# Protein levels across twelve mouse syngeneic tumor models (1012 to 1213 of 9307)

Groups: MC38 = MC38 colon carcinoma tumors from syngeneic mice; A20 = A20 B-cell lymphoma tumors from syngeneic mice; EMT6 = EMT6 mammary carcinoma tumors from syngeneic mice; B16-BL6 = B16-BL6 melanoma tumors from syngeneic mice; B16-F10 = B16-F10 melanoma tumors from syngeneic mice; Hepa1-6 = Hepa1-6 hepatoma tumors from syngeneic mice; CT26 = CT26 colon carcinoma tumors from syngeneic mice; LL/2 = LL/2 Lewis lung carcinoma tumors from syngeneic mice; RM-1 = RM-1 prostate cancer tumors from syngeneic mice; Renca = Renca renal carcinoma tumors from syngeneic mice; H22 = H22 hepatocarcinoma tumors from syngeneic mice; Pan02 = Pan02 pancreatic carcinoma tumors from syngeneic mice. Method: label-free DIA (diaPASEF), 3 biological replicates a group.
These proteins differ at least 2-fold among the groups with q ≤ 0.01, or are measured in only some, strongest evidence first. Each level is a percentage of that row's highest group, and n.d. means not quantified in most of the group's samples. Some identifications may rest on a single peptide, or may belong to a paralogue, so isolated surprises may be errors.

gene name,protein name,MC38,A20,EMT6,B16-BL6,B16-F10,Hepa1-6,CT26,LL/2,RM-1,Renca,H22,Pan02
Tmem126a,Transmembrane protein 126A,35,23,22,100,96,16,27,25,30,43,12,22
Tdrd7,Tudor domain-containing protein 7,52,12,55,54,58,60,81,68,100,54,76,56
Lmtk2,Serine/threonine-protein kinase LMTK2,16,15,14,99,100,22,24,21,16,33,41,12
Plcd1,"1-phosphatidylinositol 4,5-bisphosphate phosphodiesterase delta-1",50,12,100,27,22,16,55,52,26,8,19,29
Itga5,Integrin alpha-5,47,9,100,58,91,17,63,31,56,40,56,82
Mt2,Metallothionein-2,74,3,54,25,20,34,69,21,100,28,46,89
Csf1r,Macrophage colony-stimulating factor 1 receptor,48,14,39,13,9,43,22,70,12,61,38,100
Fermt3,Fermitin family homolog 3,63,100,64,9,16,43,38,56,19,38,42,84
Fancd2,Fanconi anemia group D2 protein homolog,44,100,15,58,59,28,26,24,12,22,60,14
Raet1a,Retinoic acid early-inducible protein 1-alpha,21,44,45,n.d.,8,5,13,100,78,90,n.d.,47
Lamb1,Laminin subunit beta-1,78,19,74,22,40,33,74,70,100,13,100,59
Tmem260,Protein O-mannosyl-transferase TMEM260,24,11,17,70,100,11,27,27,43,20,10,49
Spata13,Spermatogenesis-associated protein 13,22,3,37,18,13,71,28,25,39,31,14,100
Idh2,"Isocitrate dehydrogenase [NADP], mitochondrial",38,12,40,98,100,70,57,30,43,63,17,44
C1qc,Complement C1q subcomponent subunit C,64,23,65,11,8,60,43,36,16,38,37,100
Tep1,Telomerase protein component 1,19,23,82,22,14,49,56,49,40,65,100,53
Rhoj,Rho-related GTP-binding protein RhoJ,24,6,33,59,100,10,11,13,6,8,8,26
Hfe,Hereditary hemochromatosis protein homolog,65,8,65,65,73,28,67,80,37,68,20,100
Rbm47,RNA-binding protein 47,22,12,36,13,10,78,13,45,25,100,18,32
Grk5,G protein-coupled receptor kinase 5,22,17,100,32,24,21,45,40,6,30,23,38
Arhgef17,Rho guanine nucleotide exchange factor 17,40,13,100,30,27,25,98,40,82,38,29,84
Ptpn6,Tyrosine-protein phosphatase non-receptor type 6,34,100,29,16,7,23,17,26,13,21,39,39
Nrp1,Neuropilin-1,19,8,45,11,19,14,19,14,8,12,9,100
Arhgef10,Rho guanine nucleotide exchange factor 10,100,6,15,82,40,30,63,15,25,19,11,84
Hsd17b11,Estradiol 17-beta-dehydrogenase 11,17,8,47,62,100,36,40,30,29,50,18,32
Gbp7,Guanylate-binding protein 7,27,10,100,8,5,48,51,43,23,29,19,45
Fhl3,Four and a half LIM domains protein 3,42,13,100,19,13,96,65,59,97,47,37,97
Slc39a6,Zinc transporter ZIP6,32,58,27,72,100,10,27,37,28,15,44,25
Acot9,"Acyl-coenzyme A thioesterase 9, mitochondrial",66,21,44,12,11,33,61,40,38,100,81,30
Pon1,Serum paraoxonase/arylesterase 1,6,14,82,52,41,30,35,6,6,26,100,14
Myo1g,Unconventional myosin-Ig,30,100,26,7,7,23,35,32,14,20,28,34
Porcn,Protein-serine O-palmitoleoyltransferase porcupine,11,<1,17,5,6,5,20,3,3,9,8,100
Angptl2,Angiopoietin-related protein 2,62,5,90,72,69,24,77,39,61,47,38,100
Cbr3,Carbonyl reductase [NADPH] 3,65,9,52,67,15,27,10,58,11,42,26,100
Plcg2,"1-phosphatidylinositol 4,5-bisphosphate phosphodiesterase gamma-2",55,100,85,17,10,17,14,29,14,52,26,62
Tgfbr3,Transforming growth factor beta receptor type 3,49,7,37,11,19,5,100,89,25,n.d.,32,23
Mccc2,"Methylcrotonoyl-CoA carboxylase beta chain, mitochondrial",10,83,50,57,88,100,65,12,36,90,13,62
Gc,Vitamin D-binding protein,7,9,68,35,24,34,24,5,14,23,100,23
Mpeg1,Macrophage-expressed gene 1 protein,96,68,57,7,13,43,42,58,16,28,24,100
Serpinh1,Serpin H1,90,6,64,89,100,16,34,24,37,29,26,33
Gyg1,Glycogenin-1,16,19,18,100,50,16,14,21,17,61,10,22
Tcn2,Transcobalamin-2,13,9,60,100,68,51,23,15,19,22,77,47
Rhod,Rho-related GTP-binding protein RhoD,48,7,67,100,75,26,67,28,39,99,22,55
Ephb3,Ephrin type-B receptor 3,17,5,62,27,26,35,31,20,17,22,34,100
Anxa5,Annexin A5,25,6,62,33,24,30,66,35,33,47,100,30
Epb41l5,Band 4.1-like protein 5,21,27,13,38,34,20,18,21,10,100,26,12
S100b,Protein S100-B,n.d.,n.d.,5,100,30,1,n.d.,n.d.,n.d.,n.d.,1,<1
Sh3bgrl,Adapter Sh3bgrl,38,38,76,23,11,52,43,57,35,38,39,100
Ostf1,Osteoclast-stimulating factor 1,67,37,85,19,10,62,49,49,39,41,58,100
Tars3,"Threonine--tRNA ligase 2, cytoplasmic",45,33,24,27,11,100,59,47,10,38,40,32
Asns,Asparagine synthetase [glutamine-hydrolyzing],59,63,27,35,24,33,13,14,23,100,36,10
Rusc1,AP-4 complex accessory subunit RUSC1,12,29,10,20,17,13,5,12,8,100,20,10
Ndrg2,Protein NDRG2,11,10,44,90,26,100,2,27,30,8,25,62
Rbm7,RNA-binding protein 7,35,100,52,62,98,67,42,29,82,10,64,38
Serpine1,Plasminogen activator inhibitor 1,10,8,60,20,14,100,13,7,95,65,82,23
Dusp3,Dual specificity protein phosphatase 3,41,10,22,49,37,73,19,33,22,100,45,46
Ctnna1,Catenin alpha-1,49,12,47,75,77,81,62,34,84,100,18,73
Lrrfip1,Leucine-rich repeat flightless-interacting protein 1,60,12,49,97,70,100,53,42,40,51,88,40
Dctpp1,dCTP pyrophosphatase 1,35,100,14,18,9,20,14,17,13,13,64,14
Gxylt2,Glucoside xylosyltransferase 2,4,n.d.,3,100,29,9,n.d.,3,n.d.,9,2,4
Loxl1,Lysyl oxidase homolog 1,4,5,22,4,6,11,4,3,6,8,13,100
Sox2,Transcription factor SOX-2,n.d.,n.d.,n.d.,n.d.,100,n.d.,3,n.d.,<1,n.d.,n.d.,n.d.
Stra6,Receptor for retinol uptake STRA6,n.d.,n.d.,5,5,n.d.,100,4,20,1,36,n.d.,53
Atg9a,Autophagy-related protein 9A,19,12,27,88,100,15,27,35,18,37,24,25
Osmr,Oncostatin-M-specific receptor subunit beta,24,6,100,10,28,17,9,16,42,68,34,55
Pigw,Glucosaminyl-phosphatidylinositol-acyltransferase PIGW,100,37,9,27,44,15,14,28,20,22,26,17
Faah,Fatty-acid amide hydrolase 1,11,91,3,25,15,56,2,34,3,100,4,7
Ak1,Adenylate kinase isoenzyme 1,11,1,78,22,6,9,29,18,10,41,16,100
Col3a1,Collagen alpha-1(III) chain,100,5,50,10,10,10,4,26,18,7,30,24
Pctp,Phosphatidylcholine transfer protein,32,16,26,44,38,83,10,20,7,100,13,38
Adgre5,Adhesion G protein-coupled receptor E5,11,13,34,43,77,32,15,30,100,32,55,34
Sirt1,NAD-dependent protein deacetylase sirtuin-1,56,100,25,11,10,30,14,32,31,11,50,16
B3gnt3,"N-acetyllactosaminide beta-1,3-N-acetylglucosaminyltransferase 3",69,n.d.,48,7,7,100,30,45,40,25,24,42
Nfix,Nuclear factor 1 X-type,54,9,82,26,20,42,74,68,36,44,25,100
Fsaf1,40S small subunit processome assembly factor 1,26,100,13,15,18,28,35,17,32,18,38,5
Itga2,Integrin alpha-2,6,10,28,8,16,100,13,8,16,9,10,7
Fmod,Fibromodulin,7,13,7,<1,2,25,<1,1,1,4,39,100
Echdc1,Ethylmalonyl-CoA decarboxylase,31,85,15,100,50,31,27,28,16,67,20,14
Clec3b,Tetranectin,13,7,98,23,14,75,23,5,16,32,100,90
P2rx7,P2X purinoceptor 7,100,13,27,28,35,34,40,37,7,38,12,38
Septin1,Septin-1,6,100,6,1,2,14,6,10,5,4,9,12
Renbp,N-acylglucosamine 2-epimerase,100,12,14,85,50,43,29,35,12,77,41,32
Xxylt1,Xyloside xylosyltransferase 1,81,26,50,78,84,18,53,66,56,34,12,100
Impact,Protein IMPACT,100,29,49,13,17,28,84,26,75,26,14,20
Ttyh2,Protein tweety homolog 2,17,5,11,55,100,16,8,14,12,17,14,14
Scimp,SLP adapter and CSK-interacting membrane protein,2,100,2,n.d.,n.d.,3,2,3,n.d.,1,3,2
Saa4,Serum amyloid A-4 protein,4,7,81,13,7,17,48,8,21,16,100,15
Acap1,"Arf-GAP with coiled-coil, ANK repeat and PH domain-containing protein 1",5,27,12,n.d.,n.d.,7,8,25,100,67,45,10
Phpt1,14 kDa phosphohistidine phosphatase,47,100,49,56,22,7,45,51,32,20,66,92
Itprip,"Inositol 1,4,5-trisphosphate receptor-interacting protein",57,100,85,20,23,8,41,39,65,12,50,56
Dnm1,Dynamin-1,37,9,61,36,19,8,100,54,35,7,16,97
Eif2ak3,Eukaryotic translation initiation factor 2-alpha kinase 3,16,16,13,100,71,20,20,36,21,23,15,16
Itgam,Integrin alpha-M,46,11,100,7,8,15,52,47,18,36,85,47
Pdk2,"[Pyruvate dehydrogenase (acetyl-transferring)] kinase isozyme 2, mitochondrial",28,13,20,22,11,45,13,8,19,100,33,56
Dclk1,Serine/threonine-protein kinase DCLK1,32,20,74,100,59,12,5,8,6,5,26,44
Loxl3,Lysyl oxidase homolog 3,26,8,70,91,100,82,54,75,65,27,50,81
Hck,Tyrosine-protein kinase HCK,78,22,56,5,7,31,37,50,27,42,40,100
Eefsec,Selenocysteine-specific elongation factor,14,29,18,100,61,18,27,16,20,26,21,22
Src,Proto-oncogene tyrosine-protein kinase Src,50,12,56,61,77,100,28,36,73,76,76,46
Pdxp,Chronophin,34,100,12,n.d.,n.d.,15,n.d.,75,30,n.d.,5,38
St3gal5,"Lactosylceramide alpha-2,3-sialyltransferase",n.d.,n.d.,27,100,40,5,5,12,6,n.d.,n.d.,15
Nceh1,Neutral cholesterol ester hydrolase 1,27,30,20,86,100,11,26,49,16,76,21,18
Katnal1,Katanin p60 ATPase-containing subunit A-like 1,46,7,93,47,50,92,91,53,68,47,76,100
Mbnl3,Muscleblind-like protein 3,27,99,39,46,31,3,n.d.,100,20,n.d.,13,36
Hk3,Hexokinase-3,90,28,86,9,7,61,44,78,16,22,69,100
Prkg1,cGMP-dependent protein kinase 1,n.d.,3,7,72,100,18,4,6,10,11,11,20
LRWD1,Leucine-rich repeat and WD repeat-containing protein 1,38,100,22,16,24,23,36,33,19,25,44,10
Fech,"Ferrochelatase, mitochondrial",78,11,54,15,21,100,88,40,44,60,45,56
Atox1,Copper transport protein ATOX1,14,19,22,23,10,62,21,37,25,25,100,52
Ptk2b,Protein-tyrosine kinase 2-beta,38,99,97,11,14,38,27,28,66,60,49,100
Sparcl1,SPARC-like protein 1,11,13,13,98,100,26,10,17,14,10,9,10
Insr,Insulin receptor,65,13,56,93,89,80,73,76,100,50,61,46
Papss1,Bifunctional 3'-phosphoadenosine 5'-phosphosulfate synthase 1,30,15,64,21,13,100,46,54,45,39,92,42
Myo1b,Unconventional myosin-Ib,26,10,100,48,69,76,12,22,26,18,23,17
Nr2f1,COUP transcription factor 1,3,n.d.,54,22,23,n.d.,39,26,25,n.d.,10,100
Fxyd1,Phospholemman,n.d.,2,2,100,32,2,n.d.,17,n.d.,n.d.,5,46
Gpr137b,Integral membrane protein GPR137B,11,9,21,63,100,n.d.,23,12,6,19,14,17
Ca12,Carbonic anhydrase 12,n.d.,5,69,n.d.,n.d.,n.d.,11,8,1,100,n.d.,3
Tigar,"Fructose-2,6-bisphosphatase TIGAR",63,37,31,93,46,100,29,44,21,51,9,24
Acp5,Tartrate-resistant acid phosphatase type 5,13,16,100,3,3,29,7,15,39,14,75,40
Apoh,Beta-2-glycoprotein 1,10,8,73,59,47,28,61,6,18,37,100,21
Mogat2,2-acylglycerol O-acyltransferase 2,n.d.,n.d.,5,100,52,17,n.d.,4,4,2,2,6
Wdhd1,WD repeat and HMG-box DNA-binding protein 1,33,100,19,24,19,11,34,31,20,57,36,12
Enpp2,Autotaxin,8,9,24,61,30,27,6,5,4,10,10,100
Alox5,Polyunsaturated fatty acid 5-lipoxygenase,19,5,100,8,8,23,40,55,14,74,63,43
S100a1,Protein S100-A1,29,5,37,48,55,48,24,42,39,100,13,23
Pals2,Protein PALS2,16,64,35,88,69,71,100,43,47,21,33,24
Llgl2,LLGL scribble cell polarity complex component 2,12,15,14,18,22,100,9,8,12,74,57,14
P01675,Ig kappa chain V-VI region XRPC 44,6,5,35,9,4,9,19,2,6,16,100,11
Mras,Ras-related protein M-Ras,26,20,53,40,28,29,43,75,6,31,19,100
Pde6b,"Rod cGMP-specific 3',5'-cyclic phosphodiesterase subunit beta",76,5,100,32,22,44,50,49,93,43,30,27
Dock9,Dedicator of cytokinesis protein 9,17,30,59,14,14,49,59,53,54,100,78,26
Cpn1,Carboxypeptidase N catalytic chain,8,9,49,23,13,38,21,6,14,24,100,24
Sfxn3,Sideroflexin-3,39,11,100,19,24,69,97,66,59,29,17,90
Angptl4,Angiopoietin-related protein 4,5,11,32,11,9,8,13,9,100,55,9,12
Adamts1,A disintegrin and metalloproteinase with thrombospondin motifs 1,24,3,22,100,64,10,8,8,9,77,27,11
Appl2,DCC-interacting protein 13-beta,25,20,17,100,65,78,23,23,29,43,14,34
Pstpip1,Proline-serine-threonine phosphatase-interacting protein 1,33,14,99,14,12,27,42,49,33,39,61,100
Rgs10,Regulator of G-protein signaling 10,49,9,33,18,7,14,21,29,8,24,19,100
Chka,Choline kinase alpha,32,100,32,13,9,39,35,19,22,59,51,22
Mcpt1,Mast cell protease 1,5,n.d.,6,n.d.,<1,100,9,1,3,1,6,57
Sord,Sorbitol dehydrogenase,41,13,100,77,48,65,35,16,11,39,40,22
Ano8,Anoctamin-8,54,9,51,39,46,13,100,26,50,23,23,39
Adh1,Alcohol dehydrogenase 1,3,5,10,22,7,7,1,4,3,100,25,42
Acss1,"Acetyl-coenzyme A synthetase 2-like, mitochondrial",17,100,12,23,15,11,10,15,6,22,9,17
Oat,"Ornithine aminotransferase, mitochondrial",32,35,23,78,100,45,32,14,15,28,23,25
Nol3,Nucleolar protein 3,n.d.,3,100,4,n.d.,30,n.d.,n.d.,43,96,15,27
Parp3,Protein mono-ADP-ribosyltransferase PARP3,45,19,46,19,14,43,24,97,93,39,14,100
Nagk,N-acetyl-D-glucosamine kinase,34,12,73,45,24,72,58,48,24,100,38,80
Jchain,Immunoglobulin J chain,3,100,30,8,8,10,9,9,4,8,44,13
B3GNT2,"N-acetyllactosaminide beta-1,3-N-acetylglucosaminyltransferase 2",9,11,26,15,17,13,17,16,29,21,100,17
Cyp27a1,"Sterol 26-hydroxylase, mitochondrial",21,10,14,8,6,26,9,48,6,100,12,23
Vangl1,Vang-like protein 1,39,6,61,100,70,26,32,20,46,59,8,66
Tapt1,Transmembrane anterior posterior transformation protein 1,12,23,18,97,100,15,39,25,26,21,21,18
Inhca,Inhibitor of carbonic anhydrase,7,10,51,29,11,37,21,7,13,32,100,25
Helz2,3'-5' exoribonuclease HELZ2,26,68,38,14,15,58,38,28,100,50,32,28
Man2b2,Epididymis-specific alpha-mannosidase,11,21,36,100,91,19,43,31,22,41,17,48
Osbpl1a,Oxysterol-binding protein-related protein 1,76,17,47,100,77,29,63,56,38,97,12,40
Alg6,"Dolichyl pyrophosphate Man9GlcNAc2 alpha-1,3-glucosyltransferase",34,30,20,100,70,10,21,50,17,20,17,13
Klc3,Kinesin light chain 3,8,5,25,9,n.d.,100,6,6,11,34,8,28
Mindy1,Ubiquitin carboxyl-terminal hydrolase MINDY-1,18,12,34,36,41,100,86,62,90,25,31,27
Celf2,CUGBP Elav-like family member 2,27,100,21,36,41,11,32,17,9,14,15,23
Plbd1,Phospholipase B-like 1,58,51,66,6,8,57,30,81,25,44,100,85
Csrp1,Cysteine and glycine-rich protein 1,16,11,42,61,40,80,20,16,33,33,23,100
Fzd1,Frizzled-1,6,4,31,8,7,7,5,4,4,6,7,100
Fbxo4,F-box only protein 4,32,16,47,20,12,30,50,32,41,100,53,58
Sowahc,Ankyrin repeat domain-containing protein SOWAHC,37,21,19,16,10,100,28,29,18,67,16,30
Cd81,CD81 antigen,41,86,36,100,92,30,64,38,9,61,9,66
Sod3,Extracellular superoxide dismutase [Cu-Zn],5,8,76,8,8,31,9,4,12,42,83,100
Ugcg,Ceramide glucosyltransferase,26,63,11,65,100,20,21,12,15,53,9,17
Spryd7,SPRY domain-containing protein 7,91,52,75,90,100,51,79,98,41,11,65,66
Nqo2,Ribosyldihydronicotinamide dehydrogenase [quinone],34,10,63,20,14,100,60,80,70,87,51,56
Hdac6,Protein deacetylase HDAC6,55,23,19,23,16,100,32,18,29,60,20,25
Decr2,"Peroxisomal 2,4-dienoyl-CoA reductase [(3E)-enoyl-CoA-producing]",62,12,34,36,78,29,15,100,70,85,31,63
Frk,Tyrosine-protein kinase FRK,46,13,28,30,32,47,9,21,17,100,n.d.,20
Cyp2j6,Cytochrome P450 2J6,5,8,n.d.,34,100,n.d.,3,3,n.d.,3,3,1
Ces1c,Carboxylesterase 1C,7,12,33,20,10,26,18,5,8,26,100,25
Galnt3,Polypeptide N-acetylgalactosaminyltransferase 3,7,9,38,2,5,7,3,8,100,5,5,12
Agpat3,1-acyl-sn-glycerol-3-phosphate acyltransferase gamma,31,41,39,100,90,26,27,34,33,58,12,52
Slc27a3,Long-chain fatty acid transport protein 3,4,2,100,3,7,6,2,4,3,5,6,8
Cdc45,Cell division control protein 45 homolog,44,100,11,24,21,8,19,28,15,19,33,8
Sfxn2,Sideroflexin-2,44,23,21,48,100,14,30,35,22,10,15,17
Cpn2,Carboxypeptidase N subunit 2,6,10,52,33,15,31,23,7,17,28,100,25
Vcpkmt,Protein N-lysine methyltransferase METTL21D,23,59,45,19,12,30,33,60,31,52,100,25
Slc38a1,Sodium-coupled neutral amino acid symporter 1,43,50,n.d.,60,100,n.d.,n.d.,4,24,3,4,n.d.
Bhlhe41,Class E basic helix-loop-helix protein 41,39,6,16,74,100,32,16,21,6,46,18,28
Lmf1,Lipase maturation factor 1,40,10,27,77,100,18,28,39,28,30,19,32
Fbxw8,F-box/WD repeat-containing protein 8,84,15,22,89,71,25,55,60,100,17,26,60
Arhgap10,Rho GTPase-activating protein 10,52,12,100,23,23,15,93,35,46,45,30,49
Aim2,Interferon-inducible protein AIM2,7,100,10,n.d.,5,100,29,35,80,9,31,47
Manea,"Glycoprotein endo-alpha-1,2-mannosidase",100,33,19,29,48,27,43,5,25,34,36,20
Abcc5,ATP-binding cassette sub-family C member 5,57,18,27,100,76,59,25,30,19,47,11,23
Sdcbp,Syntenin-1,18,15,24,73,100,12,15,12,16,14,15,12
Icam2,Intercellular adhesion molecule 2,19,100,20,61,28,21,25,35,23,9,9,17
Mtcl2,Microtubule cross-linking factor 2,30,12,16,22,30,27,17,53,100,67,64,25
Wasl,Actin nucleation-promoting factor WASL,31,8,27,64,42,100,61,31,44,23,43,29
Psme2,Proteasome activator complex subunit 2,44,73,92,14,8,55,70,47,52,39,71,100
Ttr,Transthyretin,11,9,37,33,14,30,15,6,10,29,100,25
Igf2bp3,Insulin-like growth factor 2 mRNA-binding protein 3,92,8,11,16,9,100,6,47,89,10,7,5
Wfs1,Wolframin,62,10,34,100,61,15,50,15,50,42,16,64
Prdx6,Peroxiredoxin-6,21,16,38,22,10,100,26,46,21,20,39,42
Nt5c,"5'(3')-deoxyribonucleotidase, cytosolic type",35,30,26,11,12,100,26,27,39,37,28,66